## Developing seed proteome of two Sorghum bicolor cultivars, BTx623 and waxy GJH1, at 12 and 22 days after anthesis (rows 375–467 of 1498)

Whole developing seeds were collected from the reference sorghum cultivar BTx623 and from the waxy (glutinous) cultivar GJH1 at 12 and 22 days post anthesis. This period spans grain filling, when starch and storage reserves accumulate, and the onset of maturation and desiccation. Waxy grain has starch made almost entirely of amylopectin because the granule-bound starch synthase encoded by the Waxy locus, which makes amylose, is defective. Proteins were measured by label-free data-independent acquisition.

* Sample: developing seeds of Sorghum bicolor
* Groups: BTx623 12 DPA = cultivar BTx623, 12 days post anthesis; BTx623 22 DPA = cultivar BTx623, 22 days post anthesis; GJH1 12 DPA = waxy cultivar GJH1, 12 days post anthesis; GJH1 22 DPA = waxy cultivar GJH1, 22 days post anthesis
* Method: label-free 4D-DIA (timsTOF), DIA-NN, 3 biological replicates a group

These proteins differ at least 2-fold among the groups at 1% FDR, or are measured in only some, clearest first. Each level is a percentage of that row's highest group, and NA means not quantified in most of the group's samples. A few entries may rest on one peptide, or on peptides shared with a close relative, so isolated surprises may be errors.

* SORBI_3008G077800 – GDSL esterase/lipase: BTx623 12 DPA = 100, BTx623 22 DPA = 52, GJH1 12 DPA = 16, GJH1 22 DPA = NA
* SORBI_3003G295800 – Large ribosomal subunit protein uL13c: BTx623 12 DPA = 100, BTx623 22 DPA = 37, GJH1 12 DPA = 41, GJH1 22 DPA = 19
* SORBI_3004G010000 – Carboxypeptidase: BTx623 12 DPA = 100, BTx623 22 DPA = 34, GJH1 12 DPA = 39, GJH1 22 DPA = 27
* SORBI_3008G131200 – Uncharacterized protein: BTx623 12 DPA = 100, BTx623 22 DPA = 48, GJH1 12 DPA = 57, GJH1 22 DPA = 28
* SORBI_3006G200000 – RRM domain-containing protein: BTx623 12 DPA = 27, BTx623 22 DPA = 21, GJH1 12 DPA = 100, GJH1 22 DPA = 69
* SORBI_3003G365200 – DUF7148 domain-containing protein: BTx623 12 DPA = 100, BTx623 22 DPA = 41, GJH1 12 DPA = 47, GJH1 22 DPA = 18
* SORBI_3002G352100 – Chlorophyll a-b binding protein, chloroplastic: BTx623 12 DPA = 100, BTx623 22 DPA = 35, GJH1 12 DPA = 45, GJH1 22 DPA = 14
* SORBI_3004G351400 – Uncharacterized protein: BTx623 12 DPA = 100, BTx623 22 DPA = 57, GJH1 12 DPA = 50, GJH1 22 DPA = 25
* SORBI_3009G070700 – Acid phosphatase: BTx623 12 DPA = 45, BTx623 22 DPA = 100, GJH1 12 DPA = 26, GJH1 22 DPA = 44
* SORBI_3001G066000 – glutathione transferase: BTx623 12 DPA = 20, BTx623 22 DPA = 100, GJH1 12 DPA = 38, GJH1 22 DPA = 79
* SORBI_3002G395300 – Alpha/beta hydrolase fold-3 domain-containing protein: BTx623 12 DPA = 26, BTx623 22 DPA = 29, GJH1 12 DPA = 20, GJH1 22 DPA = 100
* SORBI_3002G020900 – Glycine-rich protein: BTx623 12 DPA = 43, BTx623 22 DPA = 100, GJH1 12 DPA = 13, GJH1 22 DPA = 48
* SORBI_3001G504400 – Uncharacterized protein: BTx623 12 DPA = 19, BTx623 22 DPA = 84, GJH1 12 DPA = 20, GJH1 22 DPA = 100
* SORBI_3001G010100 – STI1/HOP DP domain-containing protein: BTx623 12 DPA = 100, BTx623 22 DPA = 31, GJH1 12 DPA = 78, GJH1 22 DPA = 26
* SORBI_3001G406800 – Asparagine synthetase [glutamine-hydrolyzing]: BTx623 12 DPA = 73, BTx623 22 DPA = 25, GJH1 12 DPA = 100, GJH1 22 DPA = 55
* SORBI_3010G221800 – Phosphoglycerate kinase: BTx623 12 DPA = 28, BTx623 22 DPA = 56, GJH1 12 DPA = 84, GJH1 22 DPA = 100
* SORBI_3004G105300 – Peroxidase: BTx623 12 DPA = 27, BTx623 22 DPA = 100, GJH1 12 DPA = 22, GJH1 22 DPA = 42
* SORBI_3006G009100 – Dipeptidylpeptidase IV N-terminal domain-containing protein: BTx623 12 DPA = 100, BTx623 22 DPA = 24, GJH1 12 DPA = 42, GJH1 22 DPA = 23
* SORBI_3001G132400 – Plasma membrane ATPase: BTx623 12 DPA = 23, BTx623 22 DPA = 76, GJH1 12 DPA = 43, GJH1 22 DPA = 100
* SORBI_3002G152800 – Small ribosomal subunit protein cS22: BTx623 12 DPA = 100, BTx623 22 DPA = 43, GJH1 12 DPA = 50, GJH1 22 DPA = 20
* SORBI_3010G072900 – thioredoxin-dependent peroxiredoxin: BTx623 12 DPA = 100, BTx623 22 DPA = 73, GJH1 12 DPA = 54, GJH1 22 DPA = 25
* SORBI_3001G147300 – VOC domain-containing protein: BTx623 12 DPA = 30, BTx623 22 DPA = 82, GJH1 12 DPA = 37, GJH1 22 DPA = 100
* SORBI_3005G222200 – ATP citrate synthase: BTx623 12 DPA = 40, BTx623 22 DPA = 20, GJH1 12 DPA = 100, GJH1 22 DPA = 84
* SORBI_3001G119100 – Plantacyanin: BTx623 12 DPA = 28, BTx623 22 DPA = 100, GJH1 12 DPA = 23, GJH1 22 DPA = 98
* SORBI_3007G123000 – Uncharacterized protein: BTx623 12 DPA = 100, BTx623 22 DPA = 31, GJH1 12 DPA = 70, GJH1 22 DPA = 55
* RS2Z39 – Arginine/serine-rich splicing factor RS2Z39: BTx623 12 DPA = 56, BTx623 22 DPA = 100, GJH1 12 DPA = 29, GJH1 22 DPA = 69
* SORBI_3008G082300 – Knottins-like domain-containing protein: BTx623 12 DPA = 100, BTx623 22 DPA = 97, GJH1 12 DPA = 16, GJH1 22 DPA = 13
* SORBI_3003G328200 – PsbP C-terminal domain-containing protein: BTx623 12 DPA = 100, BTx623 22 DPA = 37, GJH1 12 DPA = 41, GJH1 22 DPA = 17
* SORBI_3005G079300 – Terpene synthase: BTx623 12 DPA = 100, BTx623 22 DPA = 27, GJH1 12 DPA = 49, GJH1 22 DPA = 64
* SORBI_3010G246600 – Xyloglucan endotransglucosylase/hydrolase: BTx623 12 DPA = NA, BTx623 22 DPA = 20, GJH1 12 DPA = 56, GJH1 22 DPA = 100
* SORBI_3006G167700 – Oleosin: BTx623 12 DPA = 22, BTx623 22 DPA = 96, GJH1 12 DPA = 25, GJH1 22 DPA = 100
* SORBI_3003G170300 – NADH dehydrogenase [ubiquinone] 1 alpha subcomplex subunit 6: BTx623 12 DPA = 100, BTx623 22 DPA = 91, GJH1 12 DPA = 32, GJH1 22 DPA = 23
* SORBI_3001G500000 – FAD-binding domain-containing protein: BTx623 12 DPA = 15, BTx623 22 DPA = 32, GJH1 12 DPA = NA, GJH1 22 DPA = 100
* SORBI_3002G088000 – Glycosyltransferase: BTx623 12 DPA = 50, BTx623 22 DPA = 100, GJH1 12 DPA = 30, GJH1 22 DPA = 41
* SORBI_3003G011000 – AAA+ ATPase domain-containing protein: BTx623 12 DPA = 32, BTx623 22 DPA = 100, GJH1 12 DPA = 39, GJH1 22 DPA = 91
* SORBI_3002G185100 – succinate dehydrogenase: BTx623 12 DPA = 23, BTx623 22 DPA = 86, GJH1 12 DPA = 30, GJH1 22 DPA = 100
* SORBI_3001G491000 – ribulose-phosphate 3-epimerase: BTx623 12 DPA = 100, BTx623 22 DPA = 70, GJH1 12 DPA = 43, GJH1 22 DPA = 27
* SORBI_3003G360700 – Phospholipid/glycerol acyltransferase domain-containing protein: BTx623 12 DPA = 100, BTx623 22 DPA = 29, GJH1 12 DPA = 49, GJH1 22 DPA = 24
* SORBI_3005G084300 – GH18 domain-containing protein: BTx623 12 DPA = NA, BTx623 22 DPA = 14, GJH1 12 DPA = 16, GJH1 22 DPA = 100
* SORBI_3001G417200 – ATP synthase subunit b', chloroplastic: BTx623 12 DPA = 100, BTx623 22 DPA = 38, GJH1 12 DPA = 64, GJH1 22 DPA = 26
* SORBI_3003G051400 – Cytochrome c oxidase subunit 5C: BTx623 12 DPA = 27, BTx623 22 DPA = 100, GJH1 12 DPA = 31, GJH1 22 DPA = 100
* SORBI_3008G095000 – GRAM domain-containing protein: BTx623 12 DPA = 25, BTx623 22 DPA = 100, GJH1 12 DPA = 54, GJH1 22 DPA = 98
* SORBI_3003G399000 – Uncharacterized protein: BTx623 12 DPA = 100, BTx623 22 DPA = 34, GJH1 12 DPA = 46, GJH1 22 DPA = 25
* SORBI_3001G351000 – Phospho-2-dehydro-3-deoxyheptonate aldolase: BTx623 12 DPA = 22, BTx623 22 DPA = 14, GJH1 12 DPA = 89, GJH1 22 DPA = 100
* SORBI_3003G217632 – DUF642 domain-containing protein: BTx623 12 DPA = 25, BTx623 22 DPA = 60, GJH1 12 DPA = 34, GJH1 22 DPA = 100
* SORBI_3004G113100 – PABS domain-containing protein: BTx623 12 DPA = 59, BTx623 22 DPA = 100, GJH1 12 DPA = 15, GJH1 22 DPA = 56
* SORBI_3001G254600 – Uncharacterized protein: BTx623 12 DPA = 36, BTx623 22 DPA = 100, GJH1 12 DPA = 21, GJH1 22 DPA = 48
* SORBI_3004G066500 – Clp R domain-containing protein: BTx623 12 DPA = 34, BTx623 22 DPA = 96, GJH1 12 DPA = 68, GJH1 22 DPA = 100
* SORBI_3003G342100 – NAD-dependent epimerase/dehydratase domain-containing protein: BTx623 12 DPA = 27, BTx623 22 DPA = 88, GJH1 12 DPA = 33, GJH1 22 DPA = 100
* SORBI_3004G139700 – Uncharacterized protein: BTx623 12 DPA = 51, BTx623 22 DPA = 100, GJH1 12 DPA = 30, GJH1 22 DPA = 37
* SORBI_3007G068300 – Tyrosinase copper-binding domain-containing protein: BTx623 12 DPA = 100, BTx623 22 DPA = 49, GJH1 12 DPA = 38, GJH1 22 DPA = 25
* SORBI_3002G328300 – X8 domain-containing protein: BTx623 12 DPA = 44, BTx623 22 DPA = 22, GJH1 12 DPA = 74, GJH1 22 DPA = 100
* SORBI_3001G054800 – H15 domain-containing protein: BTx623 12 DPA = 97, BTx623 22 DPA = 100, GJH1 12 DPA = 27, GJH1 22 DPA = 45
* SORBI_3010G023600 – VWFA domain-containing protein: BTx623 12 DPA = 24, BTx623 22 DPA = 10, GJH1 12 DPA = 100, GJH1 22 DPA = 91
* SORBI_3004G016000 – PABS domain-containing protein: BTx623 12 DPA = 58, BTx623 22 DPA = 100, GJH1 12 DPA = 24, GJH1 22 DPA = 43
* SORBI_3002G082000 – Nitrile-specifier protein 5: BTx623 12 DPA = 78, BTx623 22 DPA = 100, GJH1 12 DPA = NA, GJH1 22 DPA = 25
* SORBI_3003G222300 – NADP-dependent oxidoreductase domain-containing protein: BTx623 12 DPA = 28, BTx623 22 DPA = 43, GJH1 12 DPA = 57, GJH1 22 DPA = 100
* SORBI_3001G208500 – Uncharacterized protein: BTx623 12 DPA = 20, BTx623 22 DPA = 100, GJH1 12 DPA = 20, GJH1 22 DPA = 93
* SORBI_3007G041000 – Uncharacterized protein: BTx623 12 DPA = 100, BTx623 22 DPA = 30, GJH1 12 DPA = 38, GJH1 22 DPA = 17
* SORBI_3010G277600 – Photosystem II stability/assembly factor: BTx623 12 DPA = 100, BTx623 22 DPA = 38, GJH1 12 DPA = 49, GJH1 22 DPA = 23
* SORBI_3010G222400 – BTB domain-containing protein: BTx623 12 DPA = 16, BTx623 22 DPA = NA, GJH1 12 DPA = 82, GJH1 22 DPA = 100
* SORBI_3005G215601 – Bowman-Birk serine protease inhibitors family domain-containing protein: BTx623 12 DPA = NA, BTx623 22 DPA = 15, GJH1 12 DPA = 32, GJH1 22 DPA = 100
* SORBI_3002G050400 – Bifunctional inhibitor/plant lipid transfer protein/seed storage helical domain-containing protein: BTx623 12 DPA = 24, BTx623 22 DPA = 27, GJH1 12 DPA = 98, GJH1 22 DPA = 100
* SORBI_3003G414600 – Thiamine pyrophosphokinase: BTx623 12 DPA = 74, BTx623 22 DPA = 100, GJH1 12 DPA = 31, GJH1 22 DPA = 15
* SORBI_3007G001600 – Uncharacterized protein: BTx623 12 DPA = 64, BTx623 22 DPA = 17, GJH1 12 DPA = 33, GJH1 22 DPA = 100
* SORBI_3005G024300 – Calmodulin-like protein 1: BTx623 12 DPA = 22, BTx623 22 DPA = 35, GJH1 12 DPA = 69, GJH1 22 DPA = 100
* SORBI_3006G009000 – VWFA domain-containing protein: BTx623 12 DPA = 100, BTx623 22 DPA = 28, GJH1 12 DPA = 55, GJH1 22 DPA = 24
* SORBI_3004G114800 – Protein THYLAKOID RHODANESE-LIKE, chloroplastic: BTx623 12 DPA = 100, BTx623 22 DPA = 50, GJH1 12 DPA = 53, GJH1 22 DPA = 22
* SORBI_3009G111600 – DUF538 family protein: BTx623 12 DPA = 30, BTx623 22 DPA = 49, GJH1 12 DPA = 47, GJH1 22 DPA = 100
* SORBI_3010G011900 – Uncharacterized protein: BTx623 12 DPA = 19, BTx623 22 DPA = 100, GJH1 12 DPA = 40, GJH1 22 DPA = 99
* SORBI_3001G174700 – beta-aspartyl-peptidase: BTx623 12 DPA = 36, BTx623 22 DPA = 21, GJH1 12 DPA = 100, GJH1 22 DPA = 70
* SORBI_3006G122600 – protein-L-isoaspartate(D-aspartate) O-methyltransferase: BTx623 12 DPA = 28, BTx623 22 DPA = 100, GJH1 12 DPA = 41, GJH1 22 DPA = 85
* SORBI_3010G183800 – RNA helicase: BTx623 12 DPA = 100, BTx623 22 DPA = 32, GJH1 12 DPA = 89, GJH1 22 DPA = 19
* SORBI_3001G119000 – Plantacyanin: BTx623 12 DPA = 16, BTx623 22 DPA = 47, GJH1 12 DPA = 18, GJH1 22 DPA = 100
* SORBI_3003G432700 – non-specific serine/threonine protein kinase: BTx623 12 DPA = 20, BTx623 22 DPA = 49, GJH1 12 DPA = 54, GJH1 22 DPA = 100
* SORBI_3006G089700 – Bifunctional inhibitor/plant lipid transfer protein/seed storage helical domain-containing protein: BTx623 12 DPA = 47, BTx623 22 DPA = 32, GJH1 12 DPA = 98, GJH1 22 DPA = 100
* SORBI_3006G000100 – Aconitate hydratase: BTx623 12 DPA = 100, BTx623 22 DPA = 58, GJH1 12 DPA = 39, GJH1 22 DPA = 27
* SORBI_3002G215700 – aldehyde dehydrogenase (NAD(+)): BTx623 12 DPA = 34, BTx623 22 DPA = 57, GJH1 12 DPA = 60, GJH1 22 DPA = 100
* SORBI_3001G336050 – Uncharacterized protein: BTx623 12 DPA = 100, BTx623 22 DPA = 78, GJH1 12 DPA = 71, GJH1 22 DPA = 22
* SORBI_3003G136400 – Peptidyl-prolyl cis-trans isomerase: BTx623 12 DPA = 100, BTx623 22 DPA = 37, GJH1 12 DPA = 67, GJH1 22 DPA = 16
* SORBI_3006G275200 – CHCH domain-containing protein: BTx623 12 DPA = 33, BTx623 22 DPA = 41, GJH1 12 DPA = 100, GJH1 22 DPA = 77
* SORBI_3009G231400 – J domain-containing protein: BTx623 12 DPA = 25, BTx623 22 DPA = 100, GJH1 12 DPA = 44, GJH1 22 DPA = 48
* SORBI_3008G049200 – Abscisic stress ripening: BTx623 12 DPA = 100, BTx623 22 DPA = 22, GJH1 12 DPA = 53, GJH1 22 DPA = 42
* SORBI_3003G230400 – 50S ribosomal protein L31: BTx623 12 DPA = 100, BTx623 22 DPA = 45, GJH1 12 DPA = 40, GJH1 22 DPA = 26
* SORBI_3001G126900 – Oleosin: BTx623 12 DPA = 15, BTx623 22 DPA = 81, GJH1 12 DPA = 27, GJH1 22 DPA = 100
* SORBI_3001G320000 – Subtilisin-like protease: BTx623 12 DPA = 25, BTx623 22 DPA = 37, GJH1 12 DPA = 49, GJH1 22 DPA = 100
* SORBI_3002G036000 – (S)-2-hydroxy-acid oxidase: BTx623 12 DPA = 100, BTx623 22 DPA = 42, GJH1 12 DPA = 68, GJH1 22 DPA = 33
* SORBI_3004G259000 – Calponin-homology (CH) domain-containing protein: BTx623 12 DPA = 29, BTx623 22 DPA = 58, GJH1 12 DPA = 52, GJH1 22 DPA = 100
* SORBI_3009G016700 – Glyceraldehyde-3-phosphate dehydrogenase: BTx623 12 DPA = 34, BTx623 22 DPA = 40, GJH1 12 DPA = 100, GJH1 22 DPA = 87
* SORBI_3004G247400 – EF-hand domain-containing protein: BTx623 12 DPA = 100, BTx623 22 DPA = 28, GJH1 12 DPA = 39, GJH1 22 DPA = 56
* SORBI_3003G330800 – Bifunctional inhibitor/plant lipid transfer protein/seed storage helical domain-containing protein: BTx623 12 DPA = 100, BTx623 22 DPA = 16, GJH1 12 DPA = 24, GJH1 22 DPA = NA
* SORBI_3007G187800 – MtN19-like protein: BTx623 12 DPA = 19, BTx623 22 DPA = 40, GJH1 12 DPA = NA, GJH1 22 DPA = 100
* SORBI_3001G309000 – Xyloglucan endotransglucosylase/hydrolase: BTx623 12 DPA = 100, BTx623 22 DPA = NA, GJH1 12 DPA = 24, GJH1 22 DPA = NA